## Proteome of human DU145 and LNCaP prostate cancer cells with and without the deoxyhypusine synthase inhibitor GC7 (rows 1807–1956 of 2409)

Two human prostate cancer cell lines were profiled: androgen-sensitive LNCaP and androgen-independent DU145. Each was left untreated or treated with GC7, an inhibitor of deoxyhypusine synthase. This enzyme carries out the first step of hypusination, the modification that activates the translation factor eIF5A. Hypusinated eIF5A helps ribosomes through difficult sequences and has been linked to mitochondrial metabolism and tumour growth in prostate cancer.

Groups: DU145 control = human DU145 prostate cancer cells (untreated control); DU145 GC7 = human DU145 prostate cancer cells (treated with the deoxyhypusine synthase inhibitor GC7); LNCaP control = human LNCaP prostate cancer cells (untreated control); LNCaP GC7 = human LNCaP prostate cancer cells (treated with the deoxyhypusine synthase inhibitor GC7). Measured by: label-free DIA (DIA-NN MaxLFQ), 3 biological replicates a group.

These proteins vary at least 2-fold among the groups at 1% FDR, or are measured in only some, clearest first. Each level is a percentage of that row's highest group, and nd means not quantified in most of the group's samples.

| Gene | Protein id | Protein | DU145 control | DU145 GC7 | LNCaP control | LNCaP GC7 |
| --- | --- | --- | --- | --- | --- | --- |
| CMTR1 | Q8N1G2 | Cap-specific mRNA (nucleoside-2'-O-)-methyltransferase 1 | 86 | 100 | 45 | 52 |
| AGFG2 | O95081 | Arf-GAP domain and FG repeat-containing protein 2 | 39 | 25 | 92 | 100 |
| PTCD1 | O75127 | Pentatricopeptide repeat-containing protein 1, mitochondrial | 61 | 38 | 100 | 77 |
| GTF3C4 | Q9UKN8 | General transcription factor 3C polypeptide 4 | 100 | 96 | 49 | 53 |
| NFYB | P25208 | Nuclear transcription factor Y subunit beta | 46 | 50 | 100 | 95 |
| PTDSS2 | Q9BVG9 | Phosphatidylserine synthase 2 | 43 | 46 | 94 | 100 |
| LGMN | Q99538 | Legumain | 36 | 40 | 98 | 100 |
| DECR1 | Q16698 | 2,4-dienoyl-CoA reductase [(3E)-enoyl-CoA-producing], mitochondrial | 100 | 33 | 49 | 44 |
| POLE3 | Q9NRF9 | DNA polymerase epsilon subunit 3 | 100 | 96 | 43 | 44 |
| TENT4B | Q8NDF8 | Terminal nucleotidyltransferase 4B | 100 | 93 | 43 | 49 |
| RRP1 | P56182 | Ribosomal RNA processing protein 1 homolog A | 84 | 100 | 49 | 46 |
| SENP1 | Q9P0U3 | Sentrin-specific protease 1 | 97 | 100 | 37 | 31 |
| FYTTD1 | Q96QD9 | UAP56-interacting factor | 54 | 43 | 95 | 100 |
| CARMIL2 | Q6F5E8 | Capping protein, Arp2/3 and myosin-I linker protein 2 | 21 | 55 | 86 | 100 |
| SLC39A3 | Q9BRY0 | Zinc transporter ZIP3 | 40 | 30 | 80 | 100 |
| SLC25A35 | Q3KQZ1 | Solute carrier family 25 member 35 | 43 | 31 | 99 | 100 |
| CCDC186 | Q7Z3E2 | Coiled-coil domain-containing protein 186 | 48 | 43 | 100 | 96 |
| RANBP1 | P43487 | Ran-specific GTPase-activating protein | 100 | 92 | 45 | 50 |
| CYP51A1 | Q16850 | Lanosterol 14-alpha demethylase | 62 | 43 | 100 | 86 |
| ZHX3 | Q9H4I2 | Zinc fingers and homeoboxes protein 3 | 39 | 42 | 90 | 100 |
| MYO9B | Q13459 | Unconventional myosin-IXb | 100 | 95 | 48 | 48 |
| RCOR3 | Q9P2K3 | REST corepressor 3 | 56 | 48 | 96 | 100 |
| PMF1 | Q6P1K2 | Polyamine-modulated factor 1 | 100 | 71 | 42 | 45 |
| SYTL1 | Q8IYJ3 | Synaptotagmin-like protein 1 | 33 | 29 | 100 | 86 |
| ELP5 | Q8TE02 | Elongator complex protein 5 | 93 | 100 | 47 | 45 |
| TMEM179B | Q7Z7N9 | Transmembrane protein 179B | 40 | 38 | 100 | 100 |
| ATP5ME | P56385 | ATP synthase F(0) complex subunit e, mitochondrial | 56 | 49 | 100 | 98 |
| RNF113A | O15541 | E3 ubiquitin-protein ligase RNF113A | nd | 39 | 100 | 82 |
| CIT | O14578 | Citron Rho-interacting kinase | 100 | 68 | 35 | 35 |
| PIEZO1 | Q92508 | Piezo-type mechanosensitive ion channel component 1 | 56 | 50 | 100 | 100 |
| G3BP2 | Q9UN86 | Ras GTPase-activating protein-binding protein 2 | 50 | 56 | 97 | 100 |
| TYMP | P19971 | Thymidine phosphorylase | 75 | 100 | 46 | 49 |
| WDR81 | Q562E7 | WD repeat-containing protein 81 | 35 | 44 | 100 | 99 |
| RAP1B/RAP1A | P61224 | Ras-related protein Rap-1b | 100 | 92 | 49 | 49 |
| RAD51AP1 | Q96B01 | RAD51-associated protein 1 | 55 | 36 | 100 | 85 |
| ZNF460 | Q14592 | Zinc finger protein 460 | nd | 37 | 90 | 100 |
| LAMTOR2 | Q9Y2Q5 | Ragulator complex protein LAMTOR2 | 46 | 42 | 85 | 100 |
| ANKRD13A | Q8IZ07 | Ankyrin repeat domain-containing protein 13A | 100 | 100 | 37 | 41 |
| PARP10 | Q53GL7 | Protein mono-ADP-ribosyltransferase PARP10 | 100 | 60 | 31 | 30 |
| UBR2 | Q8IWV8 | E3 ubiquitin-protein ligase UBR2 | 92 | 100 | 41 | 40 |
| TYK2 | P29597 | Non-receptor tyrosine-protein kinase TYK2 | 84 | 100 | 48 | 30 |
| BCAP29 | Q9UHQ4 | B-cell receptor-associated protein 29 | 83 | 100 | 40 | 56 |
| NCBP2AS2 | Q69YL0 | Protein NCBP2AS2 | 25 | 23 | 54 | 100 |
| BRD7 | Q9NPI1 | Bromodomain-containing protein 7 | 60 | 36 | 100 | 85 |
| YAP1 | P46937 | Transcriptional coactivator YAP1 | 100 | 88 | 40 | 47 |
| PUM2 | Q8TB72 | Pumilio homolog 2 | 85 | 100 | 47 | 50 |
| STAG1 | Q8WVM7 | Cohesin subunit SA-1 | 93 | 100 | 52 | 41 |
| PKMYT1 | Q99640 | Membrane-associated tyrosine- and threonine-specific cdc2-inhibitory kinase | 69 | 37 | 98 | 100 |
| BIRC2 | Q13490 | Baculoviral IAP repeat-containing protein 2 | 100 | 89 | 38 | 38 |
| GAN | Q9H2C0 | Gigaxonin | 100 | 98 | 48 | 49 |
| TMEM97 | Q5BJF2 | Sigma intracellular receptor 2 | 100 | 84 | 52 | 43 |
| COX14 | Q96I36 | Cytochrome c oxidase assembly protein COX14 | 41 | 33 | 100 | 77 |
| CEBPZ | Q03701 | CCAAT/enhancer-binding protein zeta | 76 | 100 | 44 | 48 |
| TYSND1 | Q2T9J0 | Peroxisomal leader peptide-processing protease | 41 | 37 | 100 | 96 |
| TMEM167A | Q8TBQ9 | Protein kish-A | 46 | 44 | 94 | 100 |
| OCRL | Q01968 | Inositol polyphosphate 5-phosphatase OCRL | 49 | 55 | 99 | 100 |
| PDE3B | Q13370 | cGMP-inhibited 3',5'-cyclic phosphodiesterase 3B | 88 | 100 | 41 | 35 |
| DLG5 | Q8TDM6 | Disks large homolog 5 | 100 | 91 | 30 | nd |
| TSPAN14 | Q8NG11 | Tetraspanin-14 | 31 | nd | 100 | 87 |
| MNAT1 | P51948 | CDK-activating kinase assembly factor MAT1 | 100 | 75 | 37 | 35 |
| GSKIP | Q9P0R6 | GSK3B-interacting protein | 100 | 87 | 35 | 53 |
| DHX32 | Q7L7V1 | Putative pre-mRNA-splicing factor ATP-dependent RNA helicase DHX32 | 29 | 39 | 100 | 85 |
| NOP56 | O00567 | Nucleolar protein 56 | 41 | 68 | 100 | 96 |
| ESRP2 | Q9H6T0 | Epithelial splicing regulatory protein 2 | 49 | 46 | 100 | 83 |
| DUSP12 | Q9UNI6 | Dual specificity protein phosphatase 12 | 100 | 84 | 41 | 44 |
| ZFAND1 | Q8TCF1 | AN1-type zinc finger protein 1 | 86 | 100 | 36 | 47 |
| VPS13C | Q709C8 | Intermembrane lipid transfer protein VPS13C | 49 | 55 | 95 | 100 |
| FAM114A1 | Q8IWE2 | Protein NOXP20 | 53 | 50 | 100 | 99 |
| GSTT1 | P30711 | Glutathione S-transferase theta-1 | 86 | 100 | 46 | 60 |
| METTL5 | Q9NRN9 | rRNA N(6)-adenosine-methyltransferase METTL5 | 90 | 100 | 40 | 62 |
| MRPL14 | Q6P1L8 | Large ribosomal subunit protein uL14m | 57 | nd | 100 | 28 |
| FARP2 | O94887 | FERM, ARHGEF and pleckstrin domain-containing protein 2 | 38 | 34 | 91 | 100 |
| SIDT2 | Q8NBJ9 | SID1 transmembrane family member 2 | 100 | 96 | 49 | 47 |
| FAM83G | A6ND36 | Protein FAM83G | 98 | 100 | 28 | nd |
| CANT1 | Q8WVQ1 | Soluble calcium-activated nucleotidase 1 | 56 | 50 | 99 | 100 |
| PTP4A1 | Q93096 | Protein tyrosine phosphatase type IVA 1 | 45 | 93 | 89 | 100 |
| DHX57 | Q6P158 | Putative ATP-dependent RNA helicase DHX57 | 100 | 98 | 50 | 48 |
| SRSF8 | Q9BRL6 | Serine/arginine-rich splicing factor 8 | 44 | 41 | 100 | 95 |
| TFB2M | Q9H5Q4 | Dimethyladenosine transferase 2, mitochondrial | 82 | 41 | 100 | 81 |
| ATP5F1D | P30049 | ATP synthase F(1) complex subunit delta, mitochondrial | 65 | 48 | 100 | 96 |
| FBXO4 | Q9UKT5 | F-box only protein 4 | 86 | 100 | 58 | 41 |
| PNMA1 | Q8ND90 | Paraneoplastic antigen Ma1 | 100 | 30 | nd | nd |
| MRPL18 | Q9H0U6 | Large ribosomal subunit protein uL18m | 44 | nd | 100 | 27 |
| ZBTB7B | O15156 | Zinc finger and BTB domain-containing protein 7B | 38 | 36 | 100 | 96 |
| WDHD1 | O75717 | WD repeat and HMG-box DNA-binding protein 1 | 100 | 91 | 52 | 45 |
| EPS8 | Q12929 | Epidermal growth factor receptor kinase substrate 8 | 100 | 94 | 43 | 27 |
| GATC | O43716 | Glutamyl-tRNA(Gln) amidotransferase subunit C, mitochondrial | 100 | 27 | 95 | 66 |
| XPA | P23025 | DNA repair protein complementing XP-A cells | 37 | nd | 100 | 98 |
| ARHGAP10 | A1A4S6 | Rho GTPase-activating protein 10 | 33 | 32 | 100 | 98 |
| MALSU1 | Q96EH3 | Mitochondrial assembly of ribosomal large subunit protein 1 | 53 | nd | 100 | 29 |
| CHD7 | Q9P2D1 | Chromodomain-helicase-DNA-binding protein 7 | 100 | 77 | 31 | 33 |
| ANKMY2 | Q8IV38 | Ankyrin repeat and MYND domain-containing protein 2 | 100 | 85 | 41 | 54 |
| SRBD1 | Q8N5C6 | S1 RNA-binding domain-containing protein 1 | 91 | 100 | 46 | 49 |
| CALM1/CALM2/CALM3 | P0DP23 | Calmodulin-1 | 100 | 88 | 47 | 51 |
| REEP6 | Q96HR9 | Receptor expression-enhancing protein 6 | 45 | 43 | 100 | 92 |
| NUCB2 | P80303 | Nucleobindin-2 | 41 | 45 | 77 | 100 |
| NSMCE3 | Q96MG7 | Non-structural maintenance of chromosomes element 3 homolog | 93 | 100 | 49 | 49 |
| DHRS11 | Q6UWP2 | Dehydrogenase/reductase SDR family member 11 | 86 | 100 | 46 | 42 |
| RCE1 | Q9Y256 | CAAX prenyl protease 2 | 88 | 100 | 38 | 46 |
| RPS6KB2 | Q9UBS0 | Ribosomal protein S6 kinase beta-2 | 46 | 65 | 92 | 100 |
| CHPF | Q8IZ52 | Chondroitin sulfate synthase 2 | 30 | 47 | 91 | 100 |
| SYVN1 | Q86TM6 | E3 ubiquitin-protein ligase synoviolin | 50 | 50 | 100 | 88 |
| CPD | O75976 | Carboxypeptidase D | 85 | 100 | 50 | 55 |
| NDUFB1 | O75438 | NADH dehydrogenase [ubiquinone] 1 beta subcomplex subunit 1 | 60 | 38 | 100 | 86 |
| POLR3F | Q9H1D9 | DNA-directed RNA polymerase III subunit RPC6 | 37 | 28 | 100 | 87 |
| ANAPC2 | Q9UJX6 | Anaphase-promoting complex subunit 2 | 100 | 96 | 51 | 49 |
| SLBP | Q14493 | Histone RNA hairpin-binding protein | 100 | 51 | 46 | 44 |
| EHBP1 | Q8NDI1 | EH domain-binding protein 1 | 85 | 100 | 51 | 45 |
| CGREF1 | Q99674 | Cell growth regulator with EF hand domain protein 1 | 25 | 30 | 60 | 100 |
| MRPL13 | Q9BYD1 | Large ribosomal subunit protein uL13m | 45 | nd | 100 | 26 |
| SLC35E1 | Q96K37 | Solute carrier family 35 member E1 | 58 | 49 | 94 | 100 |
| ISCA1 | Q9BUE6 | Iron-sulfur cluster assembly 1 homolog, mitochondrial | 78 | 38 | 92 | 100 |
| SLC35F2 | Q8IXU6 | Solute carrier family 35 member F2 | 100 | 100 | 40 | 36 |
| WASL | O00401 | Actin nucleation-promoting factor WASL | 100 | 90 | 51 | 50 |
| NSUN6 | Q8TEA1 | tRNA (cytosine(72)-C(5))-methyltransferase NSUN6 | 46 | 51 | 96 | 100 |
| CDK2 | P24941 | Cyclin-dependent kinase 2 | 100 | 73 | 54 | 48 |
| RPL39/RPL39P5 | P62891 | Large ribosomal subunit protein eL39 | 65 | 40 | 96 | 100 |
| SCD | O00767 | Stearoyl-CoA desaturase | 100 | 53 | 61 | 42 |
| ABHD17B | Q5VST6 | Alpha/beta hydrolase domain-containing protein 17B | 100 | 55 | nd | 28 |
| MYO19 | Q96H55 | Unconventional myosin-XIX | 48 | 52 | 100 | 96 |
| DYNLL1 | P63167 | Dynein light chain 1, cytoplasmic | 100 | 81 | 48 | 47 |
| POM121C/POM121 | A8CG34 | Nuclear envelope pore membrane protein POM 121C | 47 | 60 | 100 | 88 |
| NAXD | Q8IW45 | ATP-dependent (S)-NAD(P)H-hydrate dehydratase | nd | 28 | 100 | 78 |
| ZNF316 | A6NFI3 | Zinc finger protein 316 | 39 | 52 | 90 | 100 |
| SLC29A1 | Q99808 | Equilibrative nucleoside transporter 1 | 100 | 88 | 52 | 49 |
| FBXO22 | Q8NEZ5 | F-box only protein 22 | 71 | 49 | 100 | 85 |
| CNNM2 | Q9H8M5 | Metal transporter CNNM2 | 39 | 32 | 100 | 88 |
| MACROH2A1 | O75367 | Core histone macro-H2A.1 | 36 | 44 | 74 | 100 |
| MTHFR | P42898 | Methylenetetrahydrofolate reductase (NADPH) | 31 | 26 | 91 | 100 |
| DTD2 | Q96FN9 | D-aminoacyl-tRNA deacylase 2 | 96 | 100 | 39 | 37 |
| NOL11 | Q9H8H0 | Nucleolar protein 11 | 90 | 100 | 48 | 43 |
| WDR43 | Q15061 | WD repeat-containing protein 43 | 75 | 100 | 45 | 40 |
| ASAP1 | Q9ULH1 | Arf-GAP with SH3 domain, ANK repeat and PH domain-containing protein 1 | 90 | 100 | 41 | 50 |
| STARD7 | Q9NQZ5 | StAR-related lipid transfer protein 7, mitochondrial | 56 | 45 | 100 | 99 |
| IQGAP3 | Q86VI3 | Ras GTPase-activating-like protein IQGAP3 | 100 | 77 | 43 | 44 |
| NAA30 | Q147X3 | N-alpha-acetyltransferase 30 | 84 | 100 | 50 | 54 |
| MTMR2 | Q13614 | Phosphatidylinositol-3,5-bisphosphate 3-phosphatase MTMR2 | 100 | 92 | 48 | 49 |
| PHKB | Q93100 | Phosphorylase b kinase regulatory subunit beta | 49 | 48 | 100 | 96 |
| TACC3 | Q9Y6A5 | Transforming acidic coiled-coil-containing protein 3 | 100 | 65 | 52 | 45 |
| PMPCB | O75439 | Mitochondrial-processing peptidase subunit beta | 69 | 48 | 100 | 93 |
| PNPLA8 | Q9NP80 | Calcium-independent phospholipase A2-gamma | 52 | 45 | 100 | 97 |
| PPIL1 | Q9Y3C6 | Peptidyl-prolyl cis-trans isomerase-like 1 | 80 | 100 | 45 | 46 |
| GSTK1 | Q9Y2Q3 | Glutathione S-transferase kappa 1 | 88 | 100 | 49 | 54 |
| MPHOSPH8 | Q99549 | M-phase phosphoprotein 8 | 94 | 100 | 43 | 54 |
| POLB | P06746 | DNA polymerase beta | 76 | 100 | 40 | 50 |
| FAM241B | Q96D05 | Protein FAM241B | 100 | 80 | 43 | 42 |
| SETX | Q7Z333 | Probable helicase senataxin | 100 | 78 | 41 | 46 |
| CCDC97 | Q96F63 | Coiled-coil domain-containing protein 97 | 100 | 79 | 33 | 46 |
| MRPL43 | Q8N983 | Large ribosomal subunit protein mL43 | 51 | nd | 100 | 32 |
| EIF4ENIF1 | Q9NRA8 | Eukaryotic translation initiation factor 4E transporter | 54 | 41 | 92 | 100 |